Protein levels across egg, larva and adult whole bodies of the black soldier fly Hermetia illucens

Single whole eggs, larvae and adults of the black soldier fly, a stratiomyid fly farmed for feed and organic waste recycling, were freeze-dried, ground and digested for label-free shotgun proteomics. Larvae are the voracious feeding stage, while adults are short-lived, feed little and rely on stored reserves for flight and reproduction. Comparing the three stages shows how the proteome shifts between embryonic development, growth and the mature flying form.

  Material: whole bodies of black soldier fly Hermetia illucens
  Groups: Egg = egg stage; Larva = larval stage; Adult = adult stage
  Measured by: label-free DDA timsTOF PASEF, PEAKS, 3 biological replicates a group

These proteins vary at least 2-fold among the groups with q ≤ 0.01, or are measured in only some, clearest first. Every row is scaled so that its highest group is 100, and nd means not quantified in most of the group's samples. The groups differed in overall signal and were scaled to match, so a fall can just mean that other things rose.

  nucleoplasmin-like protein isoform X2 (XP_037909439.1)  Egg = 100, Larva = <1, Adult = <1
  glycerol-3-phosphate acyltransferase 1 mitochondrial isoform X2 (XP_037909776.1)  Egg = 100, Larva = <1, Adult = <1
  protein DEK isoform X2 (XP_037915013.1)  Egg = <1, Larva = <1, Adult = 100
  AP-2 complex subunit alpha isoform X2 (XP_037910498.1)  Egg = <1, Larva = <1, Adult = 100
  alpha-amylase A-like (XP_037914314.1)  Egg = nd, Larva = 100, Adult = <1
  glutathione S-transferase 1-like (XP_037910145.1)  Egg = <1, Larva = 100, Adult = 95
  uncharacterized protein LOC119661478 (XP_037926770.1)  Egg = 100, Larva = nd, Adult = <1
  phosphatidylinositol-binding clathrin assembly protein LAP isoform X15 (XP_037925051.1)  Egg = 100, Larva = nd, Adult = <1
  protein SCO1 homolog mitochondrial (XP_037926819.1)  Egg = <1, Larva = 100, Adult = <1
  flexible cuticle protein 12-like (XP_037905281.1)  Egg = nd, Larva = 100, Adult = <1
  D-2-hydroxyglutarate dehydrogenase mitochondrial isoform X1 (XP_037903421.1)  Egg = <1, Larva = 100, Adult = 1
  retinal dehydrogenase 2-like (XP_037924098.1)  Egg = <1, Larva = 100, Adult = 22
  cuticle protein 18.7 (XP_037912664.1)  Egg = nd, Larva = <1, Adult = 100
  lipase member I-like (XP_037903873.1)  Egg = 100, Larva = <1, Adult = 13
  uncharacterized protein LOC119648606 (XP_037906303.1)  Egg = <1, Larva = 100, Adult = 8
  maltase A3-like isoform X1 (XP_037914195.1)  Egg = nd, Larva = 100, Adult = <1
  paramyosin short form isoform X2 (XP_037904499.1)  Egg = nd, Larva = <1, Adult = 100
  MICOS complex subunit MIC13 homolog QIL1 (XP_037908830.1)  Egg = 100, Larva = <1, Adult = 1
  aldo-keto reductase family 1 member B1-like (XP_037912777.1)  Egg = 1, Larva = 100, Adult = 30
  heat shock protein 27-like (XP_037907065.1)  Egg = 100, Larva = <1, Adult = 8
  endocuticle structural glycoprotein SgAbd-8-like (XP_037920000.1)  Egg = nd, Larva = 100, Adult = <1
  ester hydrolase C11orf54 homolog (XP_037927151.1)  Egg = 1, Larva = 100, Adult = 26
  uncharacterized protein LOC119646421 (XP_037902827.1)  Egg = nd, Larva = <1, Adult = 100
  isocitrate dehydrogenase (XP_037921039.1)  Egg = 1, Larva = 13, Adult = 100
  aldo-keto reductase family 1 member B1-like (XP_037908389.1)  Egg = nd, Larva = 100, Adult = <1
  general odorant-binding protein 99a-like (XP_037915880.1)  Egg = <1, Larva = 100, Adult = 4
  phenylalanine--tRNA ligase alpha subunit (XP_037913302.1)  Egg = 100, Larva = 3, Adult = 2
  general odorant-binding protein 99a-like (XP_037916611.1)  Egg = 2, Larva = 100, Adult = <1
  SRSF protein kinase 3 isoform X1 (XP_037904086.1)  Egg = 100, Larva = 2, Adult = 2
  uncharacterized protein LOC119647079 (XP_037903764.1)  Egg = 100, Larva = <1, Adult = <1
  cytochrome P450 4g15-like (XP_037920043.1)  Egg = nd, Larva = 2, Adult = 100
  uncharacterized protein LOC119661201 isoform X2 (XP_037926350.1)  Egg = 1, Larva = 100, Adult = 37
  fructose-1 6-bisphosphatase 1 isoform X2 (XP_037910085.1)  Egg = 6, Larva = 100, Adult = 3
  protein NASP homolog (XP_037923552.1)  Egg = 100, Larva = 1, Adult = 1
  protein stunted isoform X2 (XP_037921702.1)  Egg = nd, Larva = 2, Adult = 100
  uncharacterized protein LOC119654807 (XP_037916291.1)  Egg = nd, Larva = 100, Adult = 1
  phosphoenolpyruvate carboxykinase (XP_037914313.1)  Egg = 1, Larva = 100, Adult = 5
  acetyl-coenzyme A synthetase (XP_037905338.1)  Egg = nd, Larva = 100, Adult = 2
  glutamyl aminopeptidase-like isoform X1 (XP_037910149.1)  Egg = 100, Larva = 3, Adult = 25
  6-phosphogluconate dehydrogenase decarboxylating (XP_037903425.1)  Egg = 2, Larva = 100, Adult = 21
  alcohol dehydrogenase class-3-like partial (XP_037921223.1)  Egg = 1, Larva = 100, Adult = 27
  long-chain-fatty-acid--CoA ligase 4 isoform X2 (XP_037914146.1)  Egg = 7, Larva = 1, Adult = 100
  pro-resilin-like (XP_037920893.1)  Egg = nd, Larva = 1, Adult = 100
  uncharacterized protein LOC119658684 (XP_037922195.1)  Egg = 2, Larva = 23, Adult = 100
  protein maelstrom 1 (XP_037917527.1)  Egg = 100, Larva = nd, Adult = 2
  probable peroxisomal acyl-coenzyme A oxidase 1 (XP_037914331.1)  Egg = 2, Larva = 100, Adult = 17
  pupal cuticle protein Edg-78E-like (XP_037921259.1)  Egg = nd, Larva = 100, Adult = 1
  apyrase-like (XP_037916090.1)  Egg = 2, Larva = 100, Adult = nd
  trans-1 2-dihydrobenzene-1 2-diol dehydrogenase-like (XP_037910786.1)  Egg = 100, Larva = nd, Adult = 2
  pupal cuticle protein Edg-78E-like (XP_037921615.1)  Egg = nd, Larva = 100, Adult = 2
  peroxisomal multifunctional enzyme type 2 (XP_037906311.1)  Egg = 3, Larva = 100, Adult = 61
  lipase member H-A-like isoform X2 (XP_037903887.1)  Egg = 2, Larva = 100, Adult = 20
  uncharacterized protein LOC119646638 (XP_037903079.1)  Egg = 2, Larva = 40, Adult = 100
  probable fatty acid-binding protein (XP_037925060.1)  Egg = nd, Larva = 100, Adult = 3
  filamin-A isoform X2 (XP_037910392.1)  Egg = 2, Larva = 100, Adult = nd
  general odorant-binding protein 99a-like (XP_037910875.1)  Egg = 100, Larva = 2, Adult = 14
  cytochrome b-c1 complex subunit 6 mitochondrial (XP_037922174.1)  Egg = 2, Larva = 41, Adult = 100
  uroporphyrinogen-III synthase (XP_037923336.1)  Egg = 2, Larva = nd, Adult = 100
  endocuticle structural protein SgAbd-6-like (XP_037905279.1)  Egg = nd, Larva = 100, Adult = 2
  adult cuticle protein 1-like (XP_037905862.1)  Egg = nd, Larva = 2, Adult = 100
  N-acetylneuraminate lyase-like (XP_037913182.1)  Egg = 3, Larva = 100, Adult = 4
  phenoloxidase-activating factor 2-like (XP_037915765.1)  Egg = nd, Larva = 4, Adult = 100
  thymidylate synthase (XP_037919232.1)  Egg = 100, Larva = 2, Adult = nd
  NADP-dependent malic enzyme isoform X1 (XP_037910923.1)  Egg = 3, Larva = 100, Adult = 24
  cuticle protein (XP_037916575.1)  Egg = nd, Larva = 100, Adult = 3
  platelet-activating factor acetylhydrolase IB subunit beta homolog (XP_037920550.1)  Egg = 100, Larva = nd, Adult = 2
  histidine triad nucleotide-binding protein 1 (XP_037906478.1)  Egg = 100, Larva = 2, Adult = 50
  protein farnesyltransferase/geranylgeranyltransferase type-1 subunit alpha (XP_037916850.1)  Egg = 100, Larva = 8, Adult = 4
  trehalase isoform X3 (XP_037913978.1)  Egg = nd, Larva = 100, Adult = 4
  aminopeptidase N-like (XP_037919689.1)  Egg = nd, Larva = 100, Adult = 3
  protein will die slowly (XP_037916801.1)  Egg = 100, Larva = nd, Adult = 4
  chitinase-3-like protein 1 (XP_037927100.1)  Egg = nd, Larva = 100, Adult = 4
  protein aubergine (XP_037911993.1)  Egg = 100, Larva = 4, Adult = 24
  aldo-keto reductase family 1 member B1-like (XP_037907679.1)  Egg = 100, Larva = 5, Adult = 67
  reticulon-1-A isoform X4 (XP_037914738.1)  Egg = 4, Larva = 100, Adult = 13
  FAS-associated factor 1 (XP_037902644.1)  Egg = 100, Larva = 4, Adult = 9
  cAMP-dependent protein kinase type I regulatory subunit isoform X3 (XP_037908710.1)  Egg = 5, Larva = 100, Adult = 70
  spectrin alpha chain isoform X4 (XP_037907782.1)  Egg = 100, Larva = 27, Adult = 5
  probable cytochrome P450 6d5 (XP_037920393.1)  Egg = nd, Larva = 100, Adult = 4
  ras GTPase-activating protein-binding protein 2 (XP_037921904.1)  Egg = 100, Larva = 4, Adult = 12
  uncharacterized protein LOC119654785 (XP_037916257.1)  Egg = 3, Larva = nd, Adult = 100
  phosphoribosylformylglycinamidine synthase (XP_037912809.1)  Egg = 100, Larva = 4, Adult = 47
  probable isocitrate dehydrogenase (XP_037915768.1)  Egg = 3, Larva = 12, Adult = 100
  inactive serine protease scarface (XP_037922731.1)  Egg = nd, Larva = 100, Adult = 4
  phosphotriesterase-related protein-like (XP_037911198.1)  Egg = nd, Larva = 100, Adult = 4
  cytochrome b-c1 complex subunit 8 (XP_037908493.1)  Egg = 4, Larva = 99, Adult = 100
  transferrin (XP_037919193.1)  Egg = 4, Larva = 30, Adult = 100
  pupal cuticle protein Edg-78E-like (XP_037908165.1)  Egg = nd, Larva = 100, Adult = 5
  translation initiation factor IF-3 (XP_037915594.1)  Egg = 100, Larva = 6, Adult = 4
  transport and Golgi organization protein 11 (XP_037917687.1)  Egg = 100, Larva = nd, Adult = 6
  argininosuccinate synthase (XP_037918187.1)  Egg = nd, Larva = 100, Adult = 5
  general odorant-binding protein 99a-like (XP_037918330.1)  Egg = 4, Larva = 100, Adult = 13
  sorbitol dehydrogenase-like (XP_037922949.1)  Egg = 5, Larva = 25, Adult = 100
  phenylalanine--tRNA ligase beta subunit (XP_037913104.1)  Egg = 100, Larva = 8, Adult = 5
  cytochrome P450 4g1-like (XP_037920289.1)  Egg = nd, Larva = 5, Adult = 100
  alpha-amylase 1-like isoform X1 (XP_037917359.1)  Egg = nd, Larva = 100, Adult = 4
  larval cuticle protein LCP-22-like (XP_037920398.1)  Egg = nd, Larva = 100, Adult = 5
  endocuticle structural protein SgAbd-6-like (XP_037905278.1)  Egg = nd, Larva = 100, Adult = 6
  NADH-quinone oxidoreductase subunit B 2 (XP_037921095.1)  Egg = 4, Larva = 20, Adult = 100
  deoxyribose-phosphate aldolase (XP_037902838.1)  Egg = 100, Larva = 38, Adult = 5
  epimerase family protein SDR39U1 (XP_037920221.1)  Egg = 5, Larva = nd, Adult = 100
  cuticle protein 21-like (XP_037904952.1)  Egg = nd, Larva = 5, Adult = 100
  succinate dehydrogenase [ubiquinone] iron-sulfur subunit mitochondrial (XP_037926448.1)  Egg = 6, Larva = 27, Adult = 100
  vesicle-fusing ATPase 1-like (XP_037919485.1)  Egg = 18, Larva = 6, Adult = 100
  heat shock protein beta-1 isoform X1 (XP_037918883.1)  Egg = 6, Larva = nd, Adult = 100
  probable methylthioribulose-1-phosphate dehydratase (XP_037919069.1)  Egg = 100, Larva = 5, Adult = 32
  cytochrome c1 heme protein mitochondrial (XP_037906038.1)  Egg = 6, Larva = 27, Adult = 100
  pupal cuticle protein Edg-78E-like (XP_037906001.1)  Egg = nd, Larva = 100, Adult = 5
  membrane alanyl aminopeptidase isoform X2 (XP_037920105.1)  Egg = nd, Larva = 100, Adult = 5
  actin-related protein 1 (XP_037923259.1)  Egg = 100, Larva = 6, Adult = 30
  cytochrome b-c1 complex subunit 9 (XP_037917298.1)  Egg = 5, Larva = 26, Adult = 100
  tubulin polymerization-promoting protein homolog isoform X2 (XP_037904955.1)  Egg = nd, Larva = 100, Adult = 6
  alpha-N-acetylgalactosaminidase (XP_037924891.1)  Egg = 6, Larva = 100, Adult = 44
  FAD-dependent oxidoreductase domain-containing protein 1 (XP_037911227.1)  Egg = 11, Larva = 26, Adult = 100
  NPC intracellular cholesterol transporter 2 homolog a (XP_037915799.1)  Egg = 7, Larva = 50, Adult = 100
  COP9 signalosome complex subunit 5 (XP_037922111.1)  Egg = 100, Larva = nd, Adult = 6
  putative hydroxypyruvate isomerase (XP_037912865.1)  Egg = nd, Larva = 100, Adult = 6
  phenoloxidase 2 (XP_037902495.1)  Egg = 6, Larva = 100, Adult = 31
  succinate dehydrogenase [ubiquinone] flavoprotein subunit mitochondrial (XP_037917856.1)  Egg = 6, Larva = 29, Adult = 100
  C-terminal-binding protein isoform X3 (XP_037913490.1)  Egg = 100, Larva = 8, Adult = 53
  lambda-crystallin homolog (XP_037926749.1)  Egg = nd, Larva = 100, Adult = 7
  rutC family protein UK114 isoform X1 (XP_037908355.1)  Egg = 17, Larva = 100, Adult = 7
  very long-chain-fatty-acid--CoA ligase bubblegum-like (XP_037911335.1)  Egg = 8, Larva = 100, Adult = 25
  acetyl-CoA acetyltransferase cytosolic (XP_037908318.1)  Egg = 39, Larva = 6, Adult = 100
  protein arginine N-methyltransferase 1-B (XP_037918846.1)  Egg = 100, Larva = 8, Adult = 11
  E3 ubiquitin-protein ligase HUWE1 (XP_037925491.1)  Egg = 100, Larva = 7, Adult = 18
  dynamin-1-like protein isoform X2 (XP_037913419.1)  Egg = 8, Larva = 21, Adult = 100
  farnesol dehydrogenase-like (XP_037916517.1)  Egg = nd, Larva = 8, Adult = 100
  myophilin (XP_037905875.1)  Egg = 8, Larva = 100, Adult = 52
  ubiquitin carboxyl-terminal hydrolase isoform X2 (XP_037911694.1)  Egg = 100, Larva = 7, Adult = 10
  protein disulfide-isomerase A5 (XP_037911856.1)  Egg = 100, Larva = 8, Adult = 13
  esterase FE4-like (XP_037917727.1)  Egg = 26, Larva = 100, Adult = 7
  dehydrogenase/reductase SDR family member 4-like (XP_037908461.1)  Egg = 22, Larva = 100, Adult = 7
  46 kDa FK506-binding nuclear protein (XP_037912642.1)  Egg = 100, Larva = 14, Adult = 7
  aminopeptidase N-like (XP_037910898.1)  Egg = nd, Larva = 100, Adult = 11
  protein tumorous imaginal discs mitochondrial-like isoform X1 (XP_037926243.1)  Egg = nd, Larva = 7, Adult = 100
  flotillin-1 isoform X5 (XP_037906476.1)  Egg = nd, Larva = 8, Adult = 100
  dual specificity mitogen-activated protein kinase kinase 2 (XP_037923314.1)  Egg = 100, Larva = nd, Adult = 10
  putative aminopeptidase W07G4.4 (XP_037914095.1)  Egg = 9, Larva = 100, Adult = 38
  uncharacterized protein LOC119653420 (XP_037913925.1)  Egg = nd, Larva = 100, Adult = 9
  mitochondrial dicarboxylate carrier isoform X2 (XP_037909822.1)  Egg = nd, Larva = 100, Adult = 11
  MICOS complex subunit Mic60 isoform X3 (XP_037909382.1)  Egg = nd, Larva = 100, Adult = 9
  protein MEMO1 (XP_037909465.1)  Egg = 100, Larva = 9, Adult = 26
  ubiquitin carboxyl-terminal hydrolase 5 (XP_037917255.1)  Egg = 100, Larva = 10, Adult = 25
  NADH dehydrogenase [ubiquinone] 1 alpha subcomplex subunit 9 mitochondrial (XP_037907410.1)  Egg = 8, Larva = 47, Adult = 100
  damage-control phosphatase ARMT1-like (XP_037915606.1)  Egg = 8, Larva = 16, Adult = 100
  mannose-1-phosphate guanyltransferase beta (XP_037923152.1)  Egg = 11, Larva = 100, Adult = 77
  CAD protein (XP_037918952.1)  Egg = 100, Larva = 10, Adult = 9
  3-hydroxyacyl-CoA dehydrogenase type-2 (XP_037903042.1)  Egg = 100, Larva = 9, Adult = 46
  transferrin-like (XP_037916847.1)  Egg = nd, Larva = 100, Adult = 9
  UDP-glycosyltransferase UGT5-like (XP_037912808.1)  Egg = 100, Larva = nd, Adult = 9
  NADH dehydrogenase [ubiquinone] 1 beta subcomplex subunit 9-like (XP_037912964.1)  Egg = 11, Larva = 43, Adult = 100
  cysteine--tRNA ligase cytoplasmic (XP_037914921.1)  Egg = 100, Larva = 80, Adult = 10
  ubiquitin-conjugating enzyme E2-22 kDa (XP_037907625.1)  Egg = 100, Larva = nd, Adult = 10
  uncharacterized protein LOC119660873 (XP_037925712.1)  Egg = 9, Larva = 100, Adult = 75
  protein obstructor-E (XP_037919608.1)  Egg = 11, Larva = 100, Adult = 91
  ras-related protein Rab-4B (XP_037916192.1)  Egg = 100, Larva = nd, Adult = 9
  serine/threonine-protein kinase OSR1 (XP_037913015.1)  Egg = 10, Larva = 48, Adult = 100
  synaptosomal-associated protein 25 isoform X2 (XP_037912929.1)  Egg = 100, Larva = nd, Adult = 12
  inositol-3-phosphate synthase (XP_037915565.1)  Egg = 14, Larva = 100, Adult = 11
  ribose-5-phosphate isomerase (XP_037917753.1)  Egg = 100, Larva = 54, Adult = 11
  cytochrome c oxidase subunit NDUFA4 (XP_037909779.1)  Egg = 10, Larva = nd, Adult = 100
  mitochondrial import receptor subunit TOM70 isoform X2 (XP_037915060.1)  Egg = 100, Larva = 13, Adult = 12
  stress-induced-phosphoprotein 1 (XP_037916681.1)  Egg = 100, Larva = 12, Adult = 45
  'inosine-5''-monophosphate dehydrogenase-like (XP_037922632.1)  Egg = 100, Larva = 16, Adult = 14
  26S proteasome regulatory subunit 7 (XP_037914953.1)  Egg = 100, Larva = 13, Adult = 27
  'inosine-5''-monophosphate dehydrogenase (XP_037925631.1)  Egg = 100, Larva = 25, Adult = 14
  elongation factor 1-alpha 2 (XP_037924448.1)  Egg = nd, Larva = 14, Adult = 100
  beta-ureidopropionase (XP_037902864.1)  Egg = 100, Larva = 17, Adult = 12
  GTP-binding nuclear protein Ran (XP_037903961.1)  Egg = 100, Larva = 12, Adult = 29
  L-galactose dehydrogenase-like (XP_037924818.1)  Egg = 26, Larva = 100, Adult = 12
  glucose-induced degradation protein 8 homolog (XP_037918791.1)  Egg = 100, Larva = nd, Adult = 13
  non-lysosomal glucosylceramidase isoform X2 (XP_037910494.1)  Egg = 13, Larva = nd, Adult = 100
  MYG1 protein (XP_037923350.1)  Egg = 100, Larva = 17, Adult = 13
  glycerol-3-phosphate phosphatase-like (XP_037906920.1)  Egg = 51, Larva = 17, Adult = 100
  gram-negative bacteria-binding protein 1-like (XP_037905888.1)  Egg = 17, Larva = 100, Adult = 23
  26S proteasome regulatory subunit 8 (XP_037921041.1)  Egg = 100, Larva = 14, Adult = 36
  RAC serine/threonine-protein kinase (XP_037923129.1)  Egg = 100, Larva = 20, Adult = 16
  signal peptidase complex subunit 1 (XP_037919727.1)  Egg = 78, Larva = 16, Adult = 100
  tripeptidyl-peptidase 2 (XP_037924946.1)  Egg = 100, Larva = 15, Adult = 60
  putative tricarboxylate transport protein mitochondrial (XP_037923210.1)  Egg = nd, Larva = 100, Adult = 19
  CD109 antigen-like isoform X4 (XP_037921146.1)  Egg = 19, Larva = 100, Adult = 16
  cuticle protein-like (XP_037905853.1)  Egg = nd, Larva = 19, Adult = 100
  regucalcin-like isoform X3 (XP_037920684.1)  Egg = nd, Larva = 100, Adult = 19
  probable cytochrome P450 308a1 (XP_037903728.1)  Egg = nd, Larva = 100, Adult = 19
  sorbitol dehydrogenase-like (XP_037923605.1)  Egg = nd, Larva = 100, Adult = 21
  probable chitinase 2 (XP_037912516.1)  Egg = 21, Larva = 22, Adult = 100
  maltase 2-like (XP_037917845.1)  Egg = 22, Larva = 100, Adult = 23
  uncharacterized protein LOC119661503 partial (XP_037926798.1)  Egg = nd, Larva = 21, Adult = 100
  SAM50-like protein CG7639 (XP_037925784.1)  Egg = nd, Larva = 24, Adult = 100
  mucin-17 isoform X2 (XP_037920785.1)  Egg = 100, Larva = 24, Adult = 84
  twinfilin (XP_037924493.1)  Egg = 24, Larva = 100, Adult = 100
  dnaJ homolog subfamily C member 3 (XP_037922963.1)  Egg = 34, Larva = 100, Adult = 30
  lysosomal alpha-mannosidase-like (XP_037910939.1)  Egg = nd, Larva = 100, Adult = 44
  serine protease easter-like isoform X2 (XP_037909484.1)  Egg = nd, Larva = 49, Adult = 100

Nucleoplasmin-like protein, a chromatin-related histone chaperone, and the nuclear-transport GTPase Ran are highest in eggs, in keeping with rapid embryonic cell division; another chromatin protein, DEK, instead peaks in adults. Larvae stand out for digestive enzymes such as alpha-amylase and maltase (a lipase-like enzyme is instead egg-high) and for metabolic enzymes such as aldo-keto reductases. Glutathione S-transferase is high in both larvae and adults. The adult peak includes the muscle protein paramyosin and a cuticle protein. Whole larvae include gut contents.